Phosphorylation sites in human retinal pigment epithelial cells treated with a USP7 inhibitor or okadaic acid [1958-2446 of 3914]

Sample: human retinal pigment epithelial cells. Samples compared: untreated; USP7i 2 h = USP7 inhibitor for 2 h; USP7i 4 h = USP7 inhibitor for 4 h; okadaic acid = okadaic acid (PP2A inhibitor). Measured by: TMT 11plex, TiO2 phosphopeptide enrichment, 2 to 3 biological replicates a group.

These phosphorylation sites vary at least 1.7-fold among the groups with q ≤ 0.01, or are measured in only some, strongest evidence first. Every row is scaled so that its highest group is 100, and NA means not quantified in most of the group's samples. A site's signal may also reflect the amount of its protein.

Gene	Residue	Accession	untreated	USP7i 2 h	USP7i 4 h	okadaic acid
NUP153	S330	P49790	39	72	100	72
NUMA1	S1789	Q14980	71	42	32	100
CARMIL1	S1150	Q5VZK9	100	47	44	45
RBM26	S518	Q5T8P6	48	56	53	100
ANKLE2	S268	Q86XL3	47	100	100	77
CLASP1	S572	Q7Z460	100	72	56	40
CDC37	T118	Q16543	36	38	39	100
SF3B1	T296	O75533	52	48	45	100
CCNB2	S274	O95067	45	78	100	43
IGF2R	S2484	P11717	47	68	94	100
BAG3	S279	O95817	50	72	79	100
SMARCC1	T335	Q92922	34	55	57	100
AMOTL2	T765	Q9Y2J4	34	66	100	97
TRAFD1	S320	O14545	43	43	39	100
AMOTL2	S759	Q9Y2J4	37	63	98	100
AGFG1	S181	P52594	100	40	41	92
CNN3/CNN2	S9	Q15417	38	84	100	69
ERCC6L	S820	Q2NKX8	100	48	47	51
CEP170	S181	Q5SW79	44	61	88	100
NCAPH	S92	Q15003	41	66	100	85
AHNAK	S2397	Q09666	35	82	100	83
EIF4B	S425	P23588	54	53	48	100
CMTR1	S53	Q8N1G2	100	56	46	43
RACGAP1	S203	Q9H0H5	56	47	62	100
MKI67	S827	P46013	100	46	40	63
LEMD2	S138	Q8NC56	100	60	55	45
AHNAK2	S5707	Q8IVF2	48	71	100	84
KIF21A	S1239	Q7Z4S6	82	45	53	100
TOP3A	S971	Q13472	35	55	59	100
TMOD3	S25	Q9NYL9	44	50	60	100
EPS8	S55 and/or S58	Q12929	44	47	44	100
HECTD4	S1075	Q9Y4D8	63	52	45	100
SFPQ	S273	P23246	47	79	100	60
TJP2	S16	Q9UDY2	38	52	67	100
MTA1	S639	Q13330	48	66	78	100
XRCC2	S10	O43543	46	43	51	100
TUBA1B/TUBA1A/TUBA3D/…	T334	P68363	42	57	70	100
DNTTIP2	T610	Q5QJE6	47	57	72	100
HIRIP3	S143	Q9BW71	100	68	72	48
AHNAK2	S3435	Q8IVF2	43	43	44	100
EIF4G2	T397	P78344	59	37	47	100
H1-4/H1-3	S36	P10412	36	85	100	57
RSF1	S1277	Q96T23	100	65	51	45
TRIP12	S1036	Q14669	100	50	51	54
PPP1R13L	S280	Q8WUF5	40	76	100	91
IRS2	S608	Q9Y4H2	100	46	61	94
CSNK1D	S331	P48730	41	73	100	96
RSF1	S622	Q96T23	100	54	41	76
PSMG1	T18	O95456	49	65	100	54
TRIP12	S1078	Q14669	42	55	65	100
TTK	S281	P33981	43	82	100	82
ZZEF1	S981	O43149	100	67	35	67
ATF7IP	S445	Q6VMQ6	86	48	49	100
PLIN3	S148	O60664	43	47	47	100
STAU2	S440	Q9NUL3	43	60	66	100
MTCL1	T1831	Q9Y4B5	38	41	39	100
SF3A3	T475	Q12874	46	53	70	100
TNKS1BP1	S228	Q9C0C2	43	53	53	100
NMD3	T470	Q96D46	49	100	97	62
BOD1L1	S800	Q8NFC6	41	79	68	100
MYO9B	S1405	Q13459	49	84	79	100
NCL	T99	P19338	76	100	85	40
NUP93	S72	Q8N1F7	52	48	37	100
NUMA1	S1769	Q14980	45	43	42	100
CIAPIN1	S170	Q6FI81	38	37	53	100
KIF2A	S100	O00139	30	46	100	63
TNS1	S1373	Q9HBL0	60	42	53	100
SMTN	S779	P53814	38	70	100	57
CEP170/CEP170P1	S1306	Q5SW79	40	48	63	100
BTF3L4	S153	Q96K17	43	38	47	100
MAP1A	S2629	P78559	100	80	67	45
NUP153	S338	P49790	46	91	100	69
LRRFIP1	S16	Q32MZ4	100	45	39	67
RBL1	S650	P28749	100	42	43	98
RPL12	S38	P30050	89	81	100	45
PCBP1	S246	Q15365	36	53	80	100
GPATCH8	S1081	Q9UKJ3	100	46	41	51
CENPF	S1554	P49454	42	50	40	100
SQSTM1	S276	Q13501	48	83	100	75
AKAP12	T285	Q02952	46	89	100	79
PCNT	S1653	O95613	43	76	100	87
PACS1	S519	Q6VY07	38	85	100	65
CD2AP	S256	Q9Y5K6	50	96	100	99
CENPF	S3079	P49454	48	83	100	57
RAB34	S244	Q9BZG1	45	98	100	98
DLG5	T718	Q8TDM6	37	76	100	47
CETN2	S14	P41208	38	79	100	73
HNRNPA0	S280	Q13151	41	67	100	61
DDX23	S106	Q9BUQ8	100	60	48	77
TRPM7	S1504	Q96QT4	100	81	70	44
RELB	S573	Q01201	21	75	100	34
CLSPN	S846	Q9HAW4	52	92	100	41
MAP7D1	S70	Q3KQU3	51	94	100	70
KRT18	Y13	P05783	49	48	48	100
ELP5	S252	Q8TE02	36	44	50	100
SLC1A5	S539	Q15758	45	52	58	100
DCP1A	S525	Q9NPI6	51	81	100	57
MAST4	S1467	O15021	82	93	100	51
BZW1	S411	Q7L1Q6	100	63	51	41
ZCCHC8	S424	Q6NZY4	100	78	73	46
TRIR	T138	Q9BQ61	34	54	100	72
FTSJ3	S644	Q8IY81	61	80	100	42
LRCH3	S415	Q96II8	48	75	94	100
CIRBP	S138	Q14011	45	47	51	100
DYNC1LI2	S391	O43237	46	47	58	100
NCOA7	S211	Q8NI08	100	77	51	45
MTCL1	T1675	Q9Y4B5	47	58	76	100
PRTG	T610 and/or T614 and/or S615	Q2VWP7	44	50	35	100
TBC1D5	S522	Q92609	52	47	58	100
EIF4B	T420	P23588	64	56	48	100
STX7	S129	O15400	76	52	50	100
LRCH3	S516	Q96II8	46	72	100	72
PLEKHO1	S239	Q53GL0	41	55	64	100
RPS10/RPS10P5	T148	P46783	72	45	48	100
AHCTF1	S1878	Q8WYP5	46	47	39	100
TOP2B	S1576	Q02880	43	79	75	100
CTNND1	S269	O60716	48	55	78	100
CSTF2	T317	P33240	45	60	68	100
FLNB	S1505	O75369	33	62	37	100
NUMA1	S271	Q14980	45	87	100	87
RREB1	S1167	Q92766	45	100	94	55
DMXL2	S932	Q8TDJ6	46	55	56	100
FLNA	S1533	P21333	27	67	40	100
DOCK7	S896	Q96N67	100	47	48	37
CLASP2	S360	O75122	43	46	44	100
MAP1A	S1812	P78559	41	46	59	100
LEMD3	S164	Q9Y2U8	45	56	50	100
MIA3	S1706	Q5JRA6	41	56	76	100
CDC25C	S168	P30307	44	69	84	100
MAP1B	S541	P46821	70	47	42	100
EEF1B2	S174	P24534	34	39	46	100
SLC6A15	S687	Q9H2J7	100	49	51	55
BCLAF1	S268	Q9NYF8	32	62	100	62
CSNK1A1	T321	P48729	46	56	63	100
EIF3C/EIF3CL	S865	Q99613	38	44	44	100
LMO7	S1151	Q8WWI1	47	40	52	100
SSH1	S441	Q8WYL5	38	62	100	82
ATXN7L3	S281	Q14CW9	100	70	56	44
ATRX	T1529	P46100	100	54	47	64
CENPF	S1651	P49454	61	51	51	100
H1-5	S189	P16401	100	63	60	44
DBN1	S342	Q16643	48	64	78	100
POGZ	S746	Q7Z3K3	40	62	75	100
SRRM2	S1478	Q9UQ35	100	50	48	82
CRYBG3	S177	Q68DQ2	35	46	53	100
IRAK1	S591	P51617	51	48	47	100
DDX19A/DDX19B	S85	Q9NUU7	40	77	100	79
EMSY	S1130	Q7Z589	48	90	100	76
CIAPIN1	S177	Q6FI81	36	100	95	95
KRT18	S23	P05783	51	57	55	100
TRERF1	S491	Q96PN7	100	71	68	49
AGFG1	T177	P52594	41	44	42	100
SON	T1555	P18583	100	50	50	80
GTSE1	S480	Q9NYZ3	56	86	100	49
DDX19A/DDX19B	S92	Q9NUU7	53	75	100	42
CAMSAP1	S827	Q5T5Y3	100	60	44	72
GAPVD1	S566 and/or S569	Q14C86	48	44	41	100
TRIP12	S991	Q14669	100	73	83	41
DPYSL2	T509	Q16555	52	51	63	100
TRIM56	T418	Q9BRZ2	39	81	100	73
KDM3B	S798	Q7LBC6	46	79	70	100
PXN	S130	P49023	54	95	100	50
PTGES3	S85	Q15185	42	62	100	63
AHNAK2	S1710	Q8IVF2	51	89	98	100
NUFIP2	S692	Q7Z417	55	84	100	52
PKP2	S135	Q99959	42	87	100	51
RBM15	S128	Q96T37	57	49	51	100
PSMC4	S28	P43686	45	45	55	100
ACACA	S25	Q13085	100	98	76	39
ZMYM4	S162	Q5VZL5	46	63	62	100
FASN	S2198	P49327	36	44	67	100
RCN2	T137	Q14257	48	44	47	100
DPH7	S353	Q9BTV6	46	35	53	100
CCNE2	S21	O96020	100	48	44	70
PRRC2A	T782	P48634	51	61	66	100
SMG9	S53	Q9H0W8	51	48	47	100
ZC3H14	S134	Q6PJT7	57	59	46	100
ANXA2/ANXA2P2	S18	P07355	49	100	98	79
PLEC	S4374	Q15149	100	91	62	34
ARHGEF11	S14	O15085	49	58	73	100
MCM3AP	S538	O60318	43	76	100	82
NCAPH	S408	Q15003	52	47	44	100
SRRM2	S952	Q9UQ35	100	51	47	66
SF3B2	S309	Q13435	100	88	67	51
HERC1	S2720	Q15751	100	52	31	60
EIF4B	T427	P23588	73	70	46	100
RBM14	S521	Q96PK6	38	46	47	100
ARHGAP1	S223	Q07960	95	62	46	100
ITPKB	S43 and/or S49	P27987	42	69	100	86
RBM26	S608	Q5T8P6	45	63	51	100
CRTC3	S62	Q6UUV7	50	49	52	100
SAFB	S582	Q15424	100	75	43	62
RBM14	S618	Q96PK6	45	68	83	100
ZMYM4	T118	Q5VZL5	39	56	64	100
AKT2	T451	P31751	100	93	77	50
SRRM2	S1064	Q9UQ35	100	79	87	45
FKBP8	S296	Q14318	51	50	45	100
CRYBG3	S2272 and/or S2277	Q68DQ2	38	78	100	48
AHNAK2	S1997	Q8IVF2	33	70	100	43
ATAD2	S1302	Q6PL18	37	44	35	100
PFKP	S783	Q01813	47	49	54	100
MAP1A	S986	P78559	100	51	42	69
CCN1	S95	O00622	40	49	54	100
TNKS1BP1	S437	Q9C0C2	46	61	70	100
EHD2	S484	Q9NZN4	53	42	50	100
HIRIP3	S142	Q9BW71	100	69	75	49
ABLIM3	S585	O94929	46	48	43	100
MAST2	S92	Q6P0Q8	100	55	45	61
CCDC9	T381	Q9Y3X0	57	49	41	100
PCLAF	S28	Q15004	43	46	44	100
CFL1	S8	P23528	44	60	100	38
SRRM2	S954	Q9UQ35	100	51	48	67
KMT2A	S1059	Q03164	100	44	59	78
ATL3	S535	Q6DD88	47	100	88	53
SP100	S394	P23497	34	44	60	100
DENND4C	S1327	Q5VZ89	41	54	52	100
CHD1L	S628	Q86WJ1	44	57	64	100
ARHGAP5	S1202	Q13017	51	73	73	100
UPF1	S1107	Q92900	65	56	51	100
RSL1D1	T423	O76021	100	57	50	48
WDHD1	S374	O75717	39	53	46	100
TMPO	T251	P42167	42	48	63	100
DDX5	S519	P17844	39	62	100	100
MAP1B	S1501	P46821	78	100	93	53
BCAR1	S428	P56945	81	60	45	100
SH3BP4	S296	Q9P0V3	100	43	51	54
CEP170	S446	Q5SW79	48	56	58	100
HNRNPA2B1	S318	P22626	91	44	45	100
WDR13	S111 and/or S116	Q9H1Z4	46	51	47	100
AP3D1	S688	O14617	41	87	100	37
TRIP10	T302	Q15642	85	53	46	100
SAFB2	S513	Q14151	44	66	69	100
AAK1	S637	Q2M2I8	41	38	43	100
TRA2A	S18 and/or T24	Q13595	66	68	100	38
NOP56	S563	O00567	37	81	72	100
WWC3	S1049	Q9ULE0	100	82	68	43
PRRC2C	S2105	Q9Y520	52	78	100	81
NSD2	S437	O96028	100	49	56	54
HIVEP1	S698	P15822	39	52	35	100
PXN	T132	P49023	54	92	100	50
GALNT7	S103	Q86SF2	100	71	51	53
CCAR2	S678	Q8N163	100	75	70	46
TANC1	S63	Q9C0D5	47	32	48	100
LIMD1	S243	Q9UGP4	41	44	38	100
ADD3	S423	Q9UEY8	44	54	55	100
CAVIN1	S366	Q6NZI2	100	69	54	42
ZC3H12C	S612	Q9C0D7	79	100	85	41
ENAH	S477	Q8N8S7	36	73	77	100
MAP1B	S1779	P46821	100	95	74	42
TRRAP	S2083	Q9Y4A5	42	87	91	100
TRIOBP	S2362	Q9H2D6	43	59	58	100
CSNK1D	S382	P48730	56	95	100	45
ANLN	S339	Q9NQW6	48	57	65	100
MYLK	T335	Q15746	45	77	100	81
STAG1	S1093	Q8WVM7	49	50	48	100
ZC3H13	S241	Q5T200	63	49	49	100
PRPF38B	S529	Q5VTL8	100	74	71	51
SMG6	S438	Q86US8	39	48	56	100
RBMX	S352	P38159	74	55	45	100
MAP7D1	S410	Q3KQU3	45	58	89	100
GEMIN8	S185	Q9NWZ8	47	100	98	70
CCDC88A	S1653	Q3V6T2	100	51	54	78
NAV1	S322	Q8NEY1	50	80	100	99
PHKB	S27	Q93100	46	94	100	58
TRA2B	S216	P62995	42	77	98	100
GLUD1	S501	P00367	57	78	100	46
FKBP15	S1161	Q5T1M5	100	99	81	50
CDCA8	T106	Q53HL2	47	50	57	100
UPF1	S1110	Q92900	55	55	51	100
DDX17	T55	Q92841	54	46	53	100
ESCO2	S244	Q56NI9	44	74	100	66
TMEM201	S441	Q5SNT2	100	61	42	46
NCL	T92	P19338	74	100	100	38
UBASH3B	S377	Q8TF42	42	70	67	100
RANBP2/RGPD4	S2280	P49792	64	70	100	46
PIKFYVE	S1754	Q9Y2I7	100	47	47	73
SAFB	S383 and/or S384	Q15424	72	72	100	52
MTDH	T564	Q86UE4	47	46	50	100
AHNAK	S5293	Q09666	53	36	29	100
KRT8	S27	P05787	48	47	51	100
ZNF644	S1312	Q9H582	41	45	49	100
AMOTL2	S762	Q9Y2J4	46	76	100	61
CDK13	S383	Q14004	100	78	75	53
EIF3C/EIF3CL	S909	Q99613	49	57	55	100
SERBP1	S234	Q8NC51	61	56	51	100
KHDRBS1	S20	Q07666	51	56	63	100
GORASP2	T415	Q9H8Y8	43	43	46	100
TACC2	S2512	O95359	50	100	92	93
EIF4B	S422	P23588	78	54	50	100
NELFE	S353	P18615	53	41	38	100
SRRM1	S756	Q8IYB3	100	73	71	52
EHBP1	S649	Q8NDI1	49	51	50	100
NMD3	S468	Q96D46	52	100	96	65
SF3B1	T207	O75533	57	53	52	100
SASH1	S813	O94885	100	48	47	85
COPA	T821	P53621	41	44	46	100
JPT1	S61	Q9UK76	54	44	39	100
NUCKS1	S30	Q9H1E3	54	50	43	100
PPP1R12A	T443	O14974	100	42	42	83
NCBP3	S530	Q53F19	43	79	98	100
USP8	S392	P40818	43	93	100	90
CARHSP1	T54	Q9Y2V2	100	56	41	84
CTNND1	S352	O60716	46	59	51	100
YBX1	S209	P67809	59	53	50	100
FAM171A1	S525	Q5VUB5	64	100	85	47
NEK7	S5	Q8TDX7	63	36	40	100
WDR55	S382	Q9H6Y2	100	79	61	43
FMNL3	S480	Q8IVF7	46	69	93	100
FAM83G	S760	A6ND36	42	60	63	100
RSF1	S1282	Q96T23	100	65	56	47
RBM10	S738	P98175	100	59	55	50
PHLDB1	S430	Q86UU1	44	82	85	100
STK10	S438	O94804	100	53	52	74
MAP1B	S1256	P46821	85	98	100	53
RANBP3	S108	Q9H6Z4	100	61	43	66
STMN1	S16	P16949	95	52	48	100
SYNPO	T461	Q8N3V7	49	87	100	56
AHNAK	S5031	Q09666	33	69	100	94
GTSE1	S262	Q9NYZ3	53	79	100	53
LMO7	S276	Q8WWI1	41	52	97	100
SRSF10	S256 and/or S259	O75494	100	71	60	43
C2CD5	S606	Q86YS7	67	53	48	100
ACIN1	S216	Q9UKV3	60	58	53	100
SBNO1	S815	A3KN83	100	54	42	78
IKBKB	S672	O14920	100	95	98	51
CENPF	S2900	P49454	37	75	100	63
ANLN	T1055	Q9NQW6	47	83	100	47
INF2	T1179	Q27J81	76	92	100	45
RABGGTB	T3	P53611	100	45	45	78
CDC42EP3	S100	Q9UKI2	49	100	89	71
TNKS1BP1	S1158	Q9C0C2	47	53	67	100
HUWE1	S3373	Q7Z6Z7	100	33	36	53
RAPGEF6	S1093	Q8TEU7	67	67	100	49
DYNC1I2	S238	Q13409	40	47	44	100
INTS12	S378	Q96CB8	100	45	59	88
RANBP2	T1513	P49792	32	95	100	69
RAI14	S905	Q9P0K7	44	48	39	100
SF3B1	S322	O75533	49	52	50	100
BAZ1B	S423	Q9UIG0	100	63	59	48
RPP38	T255	P78345	47	77	92	100
TMSB4X/TMSB4Y	T23	P62328	51	57	32	100
TNIK	S526	Q9UKE5	42	54	54	100
STK10	T952	O94804	45	61	57	100
JUN	T239	P05412	46	51	47	100
TOP2A	S1469	P11388	100	58	47	68
CCAR2	S681	Q8N163	100	78	75	45
MYH10	S1939	P35580	44	62	100	84
PTPN2	S304	P17706	100	48	49	77
MAP1B	S1646	P46821	49	44	46	100
CENPF	S1654	P49454	54	53	56	100
IRF2BP1	S125	Q8IU81	47	74	100	67
SYNM	S1435	O15061	40	45	55	100
SSR1	S268	P43307	99	63	51	100
ATF7IP	S474	Q6VMQ6	100	53	46	85
H1-4	T146	P10412	100	65	63	44
CEP250	S2322	Q9BV73	52	55	65	100
SRSF9	S204	Q13242	100	59	54	70
KIF18B	S682 and/or S686	Q86Y91	45	64	100	46
DOCK7	S900	Q96N67	100	61	67	45
PPP1R18	S175	Q6NYC8	48	73	97	100
SVIL	S50	O95425	50	62	76	100
FHOD1	S510	Q9Y613	45	63	100	95
SHTN1	S384	A0MZ66	47	45	43	100
LMNA	T409	P02545	65	54	50	100
CTNND1	S349	O60716	46	66	60	100
DYNC1I2	T95	Q13409	48	74	76	100
NCKAP5L	S767	Q9HCH0	46	100	95	75
PARP4	S1338	Q9UKK3	48	48	46	100
FKBP15	S1195	Q5T1M5	45	44	45	100
TNS1	S1032	Q9HBL0	100	68	61	52
SMG8	S469	Q8ND04	46	76	100	63
GPATCH11	S141	Q8N954	39	50	64	100
CARHSP1	S52	Q9Y2V2	100	63	41	97
TNKS1BP1	S1297	Q9C0C2	52	63	47	100
NOB1	T210	Q9ULX3	41	58	100	68
NUP214	S651	P35658	46	43	60	100
MORF4L2	S71	Q15014	37	70	100	70
LEMD2	S139	Q8NC56	100	67	62	50
ATN1	S101	P54259	100	52	44	48
PHLDB2	T898	Q86SQ0	45	59	72	100
FAM193A	S293	P78312	100	61	51	48
TRIO	S1785 and/or S1786	O75962	55	51	43	100
AHNAK	S5749	Q09666	52	78	100	58
UBE4B	S105	O95155	100	59	47	66
ARAP3	S1337	Q8WWN8	45	43	48	100
CAMSAP2	S982	Q08AD1	42	56	79	100
LIMD1	S233	Q9UGP4	49	75	85	100
FAM83D	S465	Q9H4H8	96	72	100	45
RALGAPA1	S860	Q6GYQ0	100	98	94	49
EXOC7	S283	Q9UPT5	48	66	100	77
RPRD2	S1237	Q5VT52	43	49	82	100
DNAJC8	S35	O75937	88	41	38	100
RRP15	S11	Q9Y3B9	54	69	100	47
CDC42EP1	S302	Q00587	73	44	49	100
MYLK	S343	Q15746	46	50	50	100
NAP1L1	T62	P55209	50	51	54	100
RRN3P2/RRN3	S44	A6NIE6	84	71	100	38
CNN3	S162	Q15417	44	52	75	100
TANC1	S444	Q9C0D5	49	88	100	65
KIF20B	S1715	Q96Q89	37	47	84	100
AKT1	T450	P31749	100	63	47	69
XRN2	S678	Q9H0D6	60	73	100	47
MTCL1	S1808	Q9Y4B5	49	100	93	81
MCMBP	S193	Q9BTE3	44	48	50	100
BABAM1	S44	Q9NWV8	52	61	59	100
RAPGEF1	S360	Q13905	100	82	68	49
CLINT1	S232	Q14677	100	52	39	66
MACF1	S7330	Q9UPN3	100	61	37	63
DSN1	S125	Q9H410	45	72	100	78
ARHGEF7	S676	Q14155	100	53	50	68
GLCCI1	S303	Q86VQ1	100	56	49	92
TCOF1	S328	Q13428	40	34	36	100
RBM14	S278	Q96PK6	44	53	67	100
ZC3H18	S67	Q86VM9	100	58	55	65
EPHA2	Y772	P29317	45	72	100	70
COIL	T122	P38432	100	39	47	97
MARK2	S535	Q7KZI7	41	52	58	100
SERBP1	S330	Q8NC51	68	95	100	55
SLC16A3	S436	O15427	63	73	100	52
VIM	S39	P08670	38	58	67	100
TLK2	T72	Q86UE8	44	64	59	100
VASP	S305	P50552	33	35	54	100
MAP1B	S1793	P46821	100	76	68	50
SRSF9	S211	Q13242	100	53	52	77
PTMA	T8	P06454	53	53	49	100
MED1	S1481 and/or S1482	Q15648	100	61	42	40
RFC1	S396	P35251	41	68	100	83
OSBPL10	S64	Q9BXB5	41	87	70	100
SLC12A4	S967	Q9UP95	51	61	67	100
SH3PXD2A	S421	Q5TCZ1	100	48	53	86
RBM10	S736	P98175	100	61	57	50
RPS6KA4	S745	O75676	50	76	76	100
PHLDB2	S965	Q86SQ0	42	69	100	96
AHNAK	S559	Q09666	55	74	89	100
TMSB10	T23	P63313	49	59	34	100
ZC3H18	S74	Q86VM9	100	57	55	60
EXOC8	S32	Q8IYI6	41	67	100	78
VCPIP1	S768	Q96JH7	100	56	63	51
PLEKHA2	S349	Q9HB19	48	45	69	100
CEP43	S202	O95684	58	52	57	100
TNKS1BP1	S1554	Q9C0C2	88	100	91	54
ADD3	S402	Q9UEY8	48	53	49	100
SF3B2	S307	Q13435	100	84	64	51
RAB1A	T195	P62820	78	76	100	47
PNPLA6	S372	Q8IY17	53	48	58	100
SYNRG	S469	Q9UMZ2	96	100	83	47
BUD13	S271	Q9BRD0	48	42	47	100
TNS3	S1154	Q68CZ2	52	83	100	99
TASOR	S694	Q9UK61	50	63	70	100
FASN	T2204	P49327	54	84	92	100
MAP7D1	S446	Q3KQU3	51	63	77	100
AKAP11	S433	Q9UKA4	48	52	57	100
DNAI2	Y5	Q9GZS0	100	55	51	40
KCTD12	S200	Q96CX2	50	70	74	100
CAVIN1	S118	Q6NZI2	46	58	71	100
WASHC2A/WASHC2C	T650	Q641Q2	48	43	44	100
USP8	S641	P40818	54	100	97	84
NUP205	S1942	Q92621	79	48	44	100
CCDC9B	S448	Q6ZUT6	49	53	56	100
PHF10	S50	Q8WUB8	100	71	65	49
PAWR	T267	Q96IZ0	53	44	47	100
SNX29	S639	Q8TEQ0	100	89	81	46
TNKS1BP1	S178	Q9C0C2	47	88	100	99
DDX3X	S83	O00571	31	44	56	100
SON	S2009 and/or S2013	P18583	87	80	100	40
CENPV	S47	Q7Z7K6	44	56	62	100
PPP1R12A	T508	O14974	45	63	91	100
MATR3	S606	P43243	100	54	57	54
NSRP1	T275	Q9H0G5	83	57	54	100
YJU2B	S362	P13994	100	51	41	54
KCNQ5	S902	Q9NR82	49	53	56	100
SRRM2	S1519	Q9UQ35	100	60	45	63
RBL1	T385	P28749	54	42	49	100
KIN	S238	O60870	43	67	80	100
PLEC	T152	Q15149	50	50	47	100
CDC25B	S353	P30305	96	79	100	51
AMOTL2	S54	Q9Y2J4	48	52	64	100
NPM1	S10	P06748	100	53	48	87
SPINDOC	S251	Q9BUA3	100	70	56	47
ASPM	S1103	Q8IZT6	61	49	52	100
WNK1	S599	Q9H4A3	56	49	50	100
CDCA3	S94	Q99618	46	84	100	93
KIF1C	S494	O43896	59	74	100	45
PRPF6	S143	O94906	72	48	52	100
MARK2	S40	Q7KZI7	43	45	36	100
ARHGAP1	S27	Q07960	44	64	45	100
WASHC2A/WASHC2C	S288	Q641Q2	57	52	56	100
WDR55	S14	Q9H6Y2	100	60	48	65
UBAP2L	S992	Q14157	50	83	100	79